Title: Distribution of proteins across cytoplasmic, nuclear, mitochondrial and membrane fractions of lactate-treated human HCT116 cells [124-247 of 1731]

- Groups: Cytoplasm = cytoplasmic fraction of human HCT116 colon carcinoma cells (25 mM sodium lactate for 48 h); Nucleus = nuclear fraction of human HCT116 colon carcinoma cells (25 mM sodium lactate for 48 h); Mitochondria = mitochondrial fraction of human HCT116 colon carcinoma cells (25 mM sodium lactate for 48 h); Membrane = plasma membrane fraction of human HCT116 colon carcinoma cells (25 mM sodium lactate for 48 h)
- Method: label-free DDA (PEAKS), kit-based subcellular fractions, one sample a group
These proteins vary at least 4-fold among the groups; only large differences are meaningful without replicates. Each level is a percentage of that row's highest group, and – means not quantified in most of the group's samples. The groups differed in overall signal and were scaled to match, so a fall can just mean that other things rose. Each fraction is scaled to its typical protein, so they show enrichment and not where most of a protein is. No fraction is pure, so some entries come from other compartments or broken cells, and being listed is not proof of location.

- Protein disulfide-isomerase A3 (PDIA3) — Cytoplasm = 57, Nucleus = 11, Mitochondria = 19, Membrane = 100
- Stress-70 protein, mitochondrial (HSPA9) — Cytoplasm = 57, Nucleus = 22, Mitochondria = 100, Membrane = 37
- L-lactate dehydrogenase B chain (LDHB) — Cytoplasm = 100, Nucleus = <1, Mitochondria = 2, Membrane = 37
- Probable ATP-dependent RNA helicase DDX17 (DDX17) — Cytoplasm = 6, Nucleus = 100, Mitochondria = 5, Membrane = 8
- Actin, cytoplasmic 2 (ACTG1) — Cytoplasm = 32, Nucleus = 50, Mitochondria = 24, Membrane = 100
- Histone H1.4 (H1-4) — Cytoplasm = 1, Nucleus = 100, Mitochondria = <1, Membrane = 3
- Golgi apparatus protein 1 (GLG1) — Cytoplasm = 1, Nucleus = 25, Mitochondria = 100, Membrane = 49
- Nucleolar protein 58 (NOP58) — Cytoplasm = 3, Nucleus = 100, Mitochondria = 2, Membrane = <1
- Fructose-bisphosphate aldolase A (ALDOA) — Cytoplasm = 100, Nucleus = <1, Mitochondria = 5, Membrane = 69
- Protocadherin Fat 1 (FAT1) — Cytoplasm = 1, Nucleus = 7, Mitochondria = 100, Membrane = 37
- Mitochondrial 2-oxoglutarate/malate carrier protein (SLC25A11) — Cytoplasm = –, Nucleus = 3, Mitochondria = 100, Membrane = 3
- Leucine-rich repeat-containing protein 59 (LRRC59) — Cytoplasm = <1, Nucleus = 54, Mitochondria = 100, Membrane = 30
- Nucleolar RNA helicase 2 (DDX21) — Cytoplasm = 9, Nucleus = 100, Mitochondria = 9, Membrane = 8
- ATP synthase F(0) complex subunit f, mitochondrial (ATP5MF) — Cytoplasm = –, Nucleus = 4, Mitochondria = 100, Membrane = 4
- Heterogeneous nuclear ribonucleoprotein A1 (HNRNPA1) — Cytoplasm = 5, Nucleus = 100, Mitochondria = 27, Membrane = 5
- ATP synthase F(0) complex subunit 8 (MT-ATP8) — Cytoplasm = –, Nucleus = –, Mitochondria = 100, Membrane = <1
- ATP synthase F(0) complex subunit e, mitochondrial (ATP5ME) — Cytoplasm = –, Nucleus = 1, Mitochondria = 100, Membrane = 4
- AF4/FMR2 family member 4 (AFF4) — Cytoplasm = <1, Nucleus = 100, Mitochondria = –, Membrane = –
- Histone H1.0 (H1-0) — Cytoplasm = <1, Nucleus = 100, Mitochondria = 3, Membrane = 2
- Profilin-1 (PFN1) — Cytoplasm = 100, Nucleus = 2, Mitochondria = 22, Membrane = 41
- Sorting and assembly machinery component 50 homolog (SAMM50) — Cytoplasm = –, Nucleus = 5, Mitochondria = 100, Membrane = 1
- NADH dehydrogenase [ubiquinone] 1 alpha subcomplex subunit 10, mitochondrial (NDUFA10) — Cytoplasm = –, Nucleus = 5, Mitochondria = 100, Membrane = 1
- Eukaryotic initiation factor 4A-III (EIF4A3) — Cytoplasm = 5, Nucleus = 100, Mitochondria = 3, Membrane = 6
- Phosphoglycerate kinase 1 (PGK1) — Cytoplasm = 100, Nucleus = <1, Mitochondria = 9, Membrane = 25
- Enhancer of rudimentary homolog (ERH) — Cytoplasm = 10, Nucleus = 100, Mitochondria = 2, Membrane = 2
- Metaxin-2 (MTX2) — Cytoplasm = –, Nucleus = 3, Mitochondria = 100, Membrane = 1
- Trifunctional enzyme subunit beta, mitochondrial (HADHB) — Cytoplasm = 6, Nucleus = 10, Mitochondria = 100, Membrane = 4
- Heterogeneous nuclear ribonucleoprotein U-like protein 2 (HNRNPUL2) — Cytoplasm = 1, Nucleus = 100, Mitochondria = <1, Membrane = <1
- Protein RRP5 homolog (PDCD11) — Cytoplasm = 2, Nucleus = 100, Mitochondria = 1, Membrane = <1
- Heterogeneous nuclear ribonucleoprotein H (HNRNPH1) — Cytoplasm = 11, Nucleus = 100, Mitochondria = 4, Membrane = 5
- Glutathione S-transferase 3, mitochondrial (MGST3) — Cytoplasm = –, Nucleus = 5, Mitochondria = 100, Membrane = 3
- RNA cytidine acetyltransferase (NAT10) — Cytoplasm = 2, Nucleus = 100, Mitochondria = 2, Membrane = 1
- Heterochromatin protein 1-binding protein 3 (HP1BP3) — Cytoplasm = 5, Nucleus = 100, Mitochondria = 5, Membrane = 3
- NADH dehydrogenase [ubiquinone] 1 beta subcomplex subunit 10 (NDUFB10) — Cytoplasm = –, Nucleus = 9, Mitochondria = 100, Membrane = 1
- Apoptotic chromatin condensation inducer in the nucleus (ACIN1) — Cytoplasm = 6, Nucleus = 100, Mitochondria = <1, Membrane = <1
- Cytochrome c oxidase subunit 6C (COX6C) — Cytoplasm = –, Nucleus = <1, Mitochondria = 100, Membrane = 3
- Mitochondrial adenyl nucleotide antiporter SLC25A24 (SLC25A24) — Cytoplasm = –, Nucleus = <1, Mitochondria = 100, Membrane = 2
- Desmoplakin (DSP) — Cytoplasm = 3, Nucleus = 19, Mitochondria = 100, Membrane = 6
- MICOS complex subunit MIC19 (CHCHD3) — Cytoplasm = –, Nucleus = 3, Mitochondria = 100, Membrane = 1
- NADH dehydrogenase [ubiquinone] 1 alpha subcomplex subunit 9, mitochondrial (NDUFA9) — Cytoplasm = –, Nucleus = 10, Mitochondria = 100, Membrane = 1
- Heterogeneous nuclear ribonucleoprotein H3 (HNRNPH3) — Cytoplasm = 1, Nucleus = 100, Mitochondria = <1, Membrane = 1
- NADH dehydrogenase [ubiquinone] 1 alpha subcomplex subunit 8 (NDUFA8) — Cytoplasm = –, Nucleus = 9, Mitochondria = 100, Membrane = 3
- 14-3-3 protein zeta/delta (YWHAZ) — Cytoplasm = 99, Nucleus = 5, Mitochondria = 28, Membrane = 100
- NADH dehydrogenase [ubiquinone] 1 beta subcomplex subunit 9 (NDUFB9) — Cytoplasm = <1, Nucleus = 10, Mitochondria = 100, Membrane = 3
- Epithelial cell adhesion molecule (EPCAM) — Cytoplasm = 4, Nucleus = 4, Mitochondria = 29, Membrane = 100
- Splicing factor U2AF 65 kDa subunit (U2AF2) — Cytoplasm = 13, Nucleus = 100, Mitochondria = 8, Membrane = 8
- ATPase family AAA domain-containing protein 3A (ATAD3A) — Cytoplasm = –, Nucleus = 5, Mitochondria = 100, Membrane = 2
- Oxygen-dependent coproporphyrinogen-III oxidase, mitochondrial (CPOX) — Cytoplasm = 100, Nucleus = 8, Mitochondria = 99, Membrane = 16
- ATP-dependent RNA helicase DHX15 (DHX15) — Cytoplasm = 13, Nucleus = 100, Mitochondria = 18, Membrane = 4
- Basement membrane-specific heparan sulfate proteoglycan core protein (HSPG2) — Cytoplasm = –, Nucleus = 2, Mitochondria = 100, Membrane = 4
- Cofilin-1 (CFL1) — Cytoplasm = 100, Nucleus = 8, Mitochondria = 43, Membrane = 95
- HEAT repeat-containing protein 1 (HEATR1) — Cytoplasm = <1, Nucleus = 100, Mitochondria = –, Membrane = <1
- NADH-cytochrome b5 reductase 3 (CYB5R3) — Cytoplasm = <1, Nucleus = <1, Mitochondria = 100, Membrane = 18
- Carnitine O-palmitoyltransferase 1, liver isoform (CPT1A) — Cytoplasm = –, Nucleus = 7, Mitochondria = 100, Membrane = 4
- Heterogeneous nuclear ribonucleoprotein A0 (HNRNPA0) — Cytoplasm = 5, Nucleus = 100, Mitochondria = 7, Membrane = 5
- U1 small nuclear ribonucleoprotein 70 kDa (SNRNP70) — Cytoplasm = 11, Nucleus = 100, Mitochondria = 14, Membrane = 3
- Catenin delta-1 (CTNND1) — Cytoplasm = 2, Nucleus = 14, Mitochondria = 23, Membrane = 100
- DnaJ homolog subfamily C member 11 (DNAJC11) — Cytoplasm = –, Nucleus = 4, Mitochondria = 100, Membrane = 1
- Guanine nucleotide-binding protein G(I)/G(S)/G(T) subunit beta-1 (GNB1) — Cytoplasm = 2, Nucleus = 8, Mitochondria = 39, Membrane = 100
- ATP-dependent RNA helicase DDX18 (DDX18) — Cytoplasm = 2, Nucleus = 100, Mitochondria = 1, Membrane = 1
- Ubiquitin-like modifier-activating enzyme 1 (UBA1) — Cytoplasm = 100, Nucleus = 1, Mitochondria = 16, Membrane = 25
- Mitochondrial glutamate carrier 1 (SLC25A22) — Cytoplasm = –, Nucleus = 10, Mitochondria = 100, Membrane = 2
- Splicing factor 3A subunit 1 (SF3A1) — Cytoplasm = 11, Nucleus = 100, Mitochondria = 17, Membrane = 2
- Cytochrome c oxidase subunit NDUFA4 (NDUFA4) — Cytoplasm = –, Nucleus = 2, Mitochondria = 100, Membrane = 2
- Catenin beta-1 (CTNNB1) — Cytoplasm = 5, Nucleus = 8, Mitochondria = 34, Membrane = 100
- RNA-binding protein FUS (FUS) — Cytoplasm = 6, Nucleus = 100, Mitochondria = 13, Membrane = 12
- TATA-binding protein-associated factor 2N (TAF15) — Cytoplasm = 5, Nucleus = 100, Mitochondria = 5, Membrane = 4
- Hexokinase-1 (HK1) — Cytoplasm = 1, Nucleus = <1, Mitochondria = 100, Membrane = 1
- Nucleoprotein TPR (TPR) — Cytoplasm = 11, Nucleus = 100, Mitochondria = <1, Membrane = <1
- Long-chain-fatty-acid--CoA ligase 5 (ACSL5) — Cytoplasm = 1, Nucleus = 40, Mitochondria = 100, Membrane = 63
- Large ribosomal subunit protein bL12m (MRPL12) — Cytoplasm = 4, Nucleus = 13, Mitochondria = 100, Membrane = 10
- Histone H1.2 (H1-2) — Cytoplasm = 2, Nucleus = 100, Mitochondria = 14, Membrane = 3
- Dolichyl-diphosphooligosaccharide--protein glycosyltransferase 48 kDa subunit (DDOST) — Cytoplasm = <1, Nucleus = 32, Mitochondria = 100, Membrane = 38
- Amino acid transporter heavy chain SLC3A2 (SLC3A2) — Cytoplasm = 2, Nucleus = <1, Mitochondria = 37, Membrane = 100
- Transcription intermediary factor 1-beta (TRIM28) — Cytoplasm = 100, Nucleus = 83, Mitochondria = 10, Membrane = 26
- FAS-associated factor 2 (FAF2) — Cytoplasm = <1, Nucleus = 4, Mitochondria = 100, Membrane = 9
- Serine/arginine-rich splicing factor 7 (SRSF7) — Cytoplasm = 8, Nucleus = 100, Mitochondria = <1, Membrane = 2
- pre-rRNA 2'-O-ribose RNA methyltransferase FTSJ3 (FTSJ3) — Cytoplasm = 2, Nucleus = 100, Mitochondria = <1, Membrane = <1
- Far upstream element-binding protein 2 (KHSRP) — Cytoplasm = 19, Nucleus = 100, Mitochondria = 7, Membrane = 12
- 28S rRNA (cytosine(4447)-C(5))-methyltransferase (NOP2) — Cytoplasm = 3, Nucleus = 100, Mitochondria = 1, Membrane = 2
- NADH dehydrogenase [ubiquinone] 1 alpha subcomplex subunit 13 (NDUFA13) — Cytoplasm = –, Nucleus = 6, Mitochondria = 100, Membrane = 1
- Transketolase (TKT) — Cytoplasm = 100, Nucleus = <1, Mitochondria = 99, Membrane = 49
- NADH dehydrogenase [ubiquinone] flavoprotein 2, mitochondrial (NDUFV2) — Cytoplasm = –, Nucleus = 10, Mitochondria = 100, Membrane = 3
- Sodium/potassium-transporting ATPase subunit beta-3 (ATP1B3) — Cytoplasm = 1, Nucleus = 1, Mitochondria = 30, Membrane = 100
- Protein S100-A6 (S100A6) — Cytoplasm = 100, Nucleus = 9, Mitochondria = 23, Membrane = 62
- Very long-chain specific acyl-CoA dehydrogenase, mitochondrial (ACADVL) — Cytoplasm = 11, Nucleus = 100, Mitochondria = 58, Membrane = 11
- Neutral alpha-glucosidase AB (GANAB) — Cytoplasm = 74, Nucleus = 4, Mitochondria = 17, Membrane = 100
- Polyadenylate-binding protein 2 (PABPN1) — Cytoplasm = 4, Nucleus = 100, Mitochondria = –, Membrane = 2
- Histone H2B type 1-M (H2BC14) — Cytoplasm = 3, Nucleus = –, Mitochondria = 100, Membrane = 8
- Myb-binding protein 1A (MYBBP1A) — Cytoplasm = 6, Nucleus = 100, Mitochondria = 4, Membrane = 1
- Integrin alpha-2 (ITGA2) — Cytoplasm = 1, Nucleus = –, Mitochondria = 38, Membrane = 100
- Small nuclear ribonucleoprotein-associated protein N (SNRPN) — Cytoplasm = 8, Nucleus = 100, Mitochondria = 16, Membrane = 3
- Small nuclear ribonucleoprotein-associated proteins B and B' (SNRPB) — Cytoplasm = 8, Nucleus = 100, Mitochondria = –, Membrane = 3
- Small nuclear ribonucleoprotein Sm D3 (SNRPD3) — Cytoplasm = 12, Nucleus = 100, Mitochondria = 23, Membrane = 5
- Far upstream element-binding protein 3 (FUBP3) — Cytoplasm = 1, Nucleus = 100, Mitochondria = <1, Membrane = 2
- Scaffold attachment factor B1 (SAFB) — Cytoplasm = 7, Nucleus = 100, Mitochondria = <1, Membrane = 1
- Sulfide:quinone oxidoreductase, mitochondrial (SQOR) — Cytoplasm = –, Nucleus = <1, Mitochondria = 100, Membrane = 2
- Heterogeneous nuclear ribonucleoprotein D-like (HNRNPDL) — Cytoplasm = 3, Nucleus = 100, Mitochondria = <1, Membrane = 3
- Protein DEK (DEK) — Cytoplasm = 1, Nucleus = 100, Mitochondria = 2, Membrane = <1
- PC4 and SFRS1-interacting protein (PSIP1) — Cytoplasm = <1, Nucleus = 100, Mitochondria = 3, Membrane = <1
- Annexin A5 (ANXA5) — Cytoplasm = 25, Nucleus = <1, Mitochondria = 2, Membrane = 100
- Ribosome biogenesis protein BOP1 (BOP1) — Cytoplasm = 2, Nucleus = 100, Mitochondria = –, Membrane = –
- T-complex protein 1 subunit beta (CCT2) — Cytoplasm = 85, Nucleus = 10, Mitochondria = 59, Membrane = 100
- Chromobox protein homolog 3 (CBX3) — Cytoplasm = 27, Nucleus = 100, Mitochondria = 3, Membrane = 2
- GTP-binding protein 4 (GTPBP4) — Cytoplasm = 1, Nucleus = 100, Mitochondria = <1, Membrane = <1
- Nuclear pore membrane glycoprotein 210 (NUP210) — Cytoplasm = –, Nucleus = 100, Mitochondria = 28, Membrane = <1
- Creatine kinase B-type (CKB) — Cytoplasm = 100, Nucleus = <1, Mitochondria = 29, Membrane = 34
- H/ACA ribonucleoprotein complex subunit DKC1 (DKC1) — Cytoplasm = 5, Nucleus = 100, Mitochondria = 3, Membrane = 2
- Small nuclear ribonucleoprotein Sm D1 (SNRPD1) — Cytoplasm = 13, Nucleus = 100, Mitochondria = 20, Membrane = 3
- Barrier-to-autointegration factor (BANF1) — Cytoplasm = 5, Nucleus = 100, Mitochondria = 15, Membrane = 7
- Protein NipSnap homolog 1 (NIPSNAP1) — Cytoplasm = 9, Nucleus = 3, Mitochondria = 100, Membrane = 10
- Fascin (FSCN1) — Cytoplasm = 57, Nucleus = 6, Mitochondria = 32, Membrane = 100
- Thyroid hormone receptor-associated protein 3 (THRAP3) — Cytoplasm = 13, Nucleus = 100, Mitochondria = 9, Membrane = 2
- Poly(U)-binding-splicing factor PUF60 (PUF60) — Cytoplasm = 15, Nucleus = 100, Mitochondria = 3, Membrane = 6
- Cytochrome b-c1 complex subunit 8 (UQCRQ) — Cytoplasm = –, Nucleus = 1, Mitochondria = 100, Membrane = 4
- Serine/arginine-rich splicing factor 9 (SRSF9) — Cytoplasm = 5, Nucleus = 100, Mitochondria = –, Membrane = 1
- ADP/ATP translocase 3 (SLC25A6) — Cytoplasm = –, Nucleus = 7, Mitochondria = 100, Membrane = <1
- Pescadillo homolog (PES1) — Cytoplasm = 3, Nucleus = 100, Mitochondria = <1, Membrane = <1
- Splicing factor U2AF 35 kDa subunit (U2AF1) — Cytoplasm = 9, Nucleus = 100, Mitochondria = 13, Membrane = 4
- KH domain-containing, RNA-binding, signal transduction-associated protein 1 (KHDRBS1) — Cytoplasm = 13, Nucleus = 100, Mitochondria = 31, Membrane = 19
- Transitional endoplasmic reticulum ATPase (VCP) — Cytoplasm = 100, Nucleus = 4, Mitochondria = 42, Membrane = 95
- Peptidyl-tRNA hydrolase 2, mitochondrial (PTRH2) — Cytoplasm = –, Nucleus = 33, Mitochondria = 100, Membrane = 7
- Heterogeneous nuclear ribonucleoprotein F (HNRNPF) — Cytoplasm = 52, Nucleus = 100, Mitochondria = 16, Membrane = 12
- Junction plakoglobin (JUP) — Cytoplasm = 7, Nucleus = 12, Mitochondria = 76, Membrane = 100